Polar fecal metabolites of germ-free, ASF-colonized and SPF C57BL/6 mice (HILIC, negative mode)

Stool from young adult male and female C57BL/6 mice was profiled by hydrophilic interaction LC-MS, which suits polar metabolites such as organic acids, sugars and nucleosides. The mice were germ-free, colonized with the eight-strain Altered Schaedler Flora, or specific-pathogen-free with a complex microbiota. The comparison shows which polar metabolites depend on the presence and complexity of gut microbes.

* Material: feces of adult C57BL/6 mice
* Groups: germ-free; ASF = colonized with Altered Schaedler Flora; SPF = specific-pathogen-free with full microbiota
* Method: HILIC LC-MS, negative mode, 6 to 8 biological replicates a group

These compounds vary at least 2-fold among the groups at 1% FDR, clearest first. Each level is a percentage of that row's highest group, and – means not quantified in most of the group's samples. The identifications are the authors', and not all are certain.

{"molecule": "Sorbitol", "germ-free": 100, "ASF": 9, "SPF": "<1"}
{"molecule": "Ribitol", "germ-free": 100, "ASF": 66, "SPF": 2}
{"molecule": "Isovaleric acid or Valeric acid or Methylbutyric acid", "germ-free": 1, "ASF": 38, "SPF": 100}
{"molecule": "Cholic acid", "germ-free": "<1", "ASF": 4, "SPF": 100}
{"molecule": "Inosine", "germ-free": 100, "ASF": 2, "SPF": 71}
{"molecule": "Gentisic acid", "germ-free": 2, "ASF": 43, "SPF": 100}
{"molecule": "Nicotinic acid", "germ-free": 3, "ASF": 100, "SPF": 74}
{"molecule": "Glucuronic acid", "germ-free": 100, "ASF": 5, "SPF": 6}
{"molecule": "3-Carboxy-4-methyl-5-propyl-2-furanpropanoic acid", "germ-free": 7, "ASF": 100, "SPF": 18}
{"molecule": "Folic acid", "germ-free": 100, "ASF": 55, "SPF": 6}
{"molecule": "Hexose", "germ-free": 100, "ASF": 9, "SPF": 32}
{"molecule": "2-Hydroxycaproic acid or 2-Hydroxyisocaproic acid", "germ-free": 8, "ASF": 100, "SPF": 27}
{"molecule": "1-Methyluric acid", "germ-free": 4, "ASF": 100, "SPF": 8}
{"molecule": "Pantothenic acid", "germ-free": 11, "ASF": 100, "SPF": 64}
{"molecule": "Erythronic acid or Threonic acid", "germ-free": 60, "ASF": 100, "SPF": 10}
{"molecule": "Dihexose", "germ-free": 100, "ASF": 15, "SPF": 17}
{"molecule": "Quinic acid", "germ-free": 100, "ASF": 79, "SPF": 12}
{"molecule": "Succinic acid", "germ-free": 14, "ASF": 66, "SPF": 100}
{"molecule": "2-Hydroxyvaleric acid or 2-Hydroxyisovaleric acid", "germ-free": 20, "ASF": 100, "SPF": 23}
{"molecule": "N-Acetylglutamic acid", "germ-free": 12, "ASF": 42, "SPF": 100}
{"molecule": "4-Hydroxymandelic acid", "germ-free": 20, "ASF": 79, "SPF": 100}
{"molecule": "Levoglucosan", "germ-free": 18, "ASF": 100, "SPF": 28}
{"molecule": "Homovanillic acid", "germ-free": 20, "ASF": 100, "SPF": 17}
{"molecule": "Taurocholic acid", "germ-free": 100, "ASF": 94, "SPF": 6}
{"molecule": "Malonic acid", "germ-free": 44, "ASF": 100, "SPF": 27}
{"molecule": "2-Ketoisovaleric acid", "germ-free": 23, "ASF": 100, "SPF": 72}
{"molecule": "Cytidine", "germ-free": 100, "ASF": 23, "SPF": 49}
{"molecule": "Adenine", "germ-free": 19, "ASF": 100, "SPF": 54}
{"molecule": "Hypoxanthine", "germ-free": 15, "ASF": 54, "SPF": 100}
{"molecule": "cis-Aconitic acid", "germ-free": 90, "ASF": 100, "SPF": 18}
{"molecule": "Xanthurenic acid", "germ-free": 15, "ASF": 100, "SPF": 51}
{"molecule": "Uric acid", "germ-free": 100, "ASF": 19, "SPF": 19}
{"molecule": "Uridine", "germ-free": 100, "ASF": 28, "SPF": 68}
{"molecule": "Citric acid or Isocitric acid", "germ-free": 70, "ASF": 100, "SPF": 22}
{"molecule": "Hydroxybutyric acid or Hydroxyisobutyric acid", "germ-free": 34, "ASF": 100, "SPF": 41}
{"molecule": "Sebacic acid", "germ-free": 31, "ASF": 27, "SPF": 100}
{"molecule": "2-Isopropylmalic acid", "germ-free": 27, "ASF": 100, "SPF": 97}
{"molecule": "Pseudouridine", "germ-free": 100, "ASF": 13, "SPF": 35}
{"molecule": "Quinolinic acid", "germ-free": 58, "ASF": 36, "SPF": 100}
{"molecule": "Taurodeoxycholic acid or Taurochenodeoxycholic acid", "germ-free": 100, "ASF": 53, "SPF": 17}
{"molecule": "Ketocaproic acid or Ketoisocaproic acid", "germ-free": 36, "ASF": 80, "SPF": 100}
{"molecule": "N-Acetylcarnosine", "germ-free": 100, "ASF": 20, "SPF": 49}
{"molecule": "4-Pyridoxic acid", "germ-free": 38, "ASF": 58, "SPF": 100}
{"molecule": "Xylose", "germ-free": 91, "ASF": 48, "SPF": 100}
{"molecule": "Thymine", "germ-free": 100, "ASF": 43, "SPF": 66}

Sugars and sugar alcohols, including sorbitol, glucuronic acid and dihexose, are highest in germ-free feces, consistent with the absence of microbial fermentation. Fermentation products such as the five-carbon short-chain acids (isovaleric, valeric or methylbutyric acid) and succinic acid increase with colonization. Unconjugated cholic acid is barely detected in germ-free feces, while taurocholic acid falls sharply in SPF feces.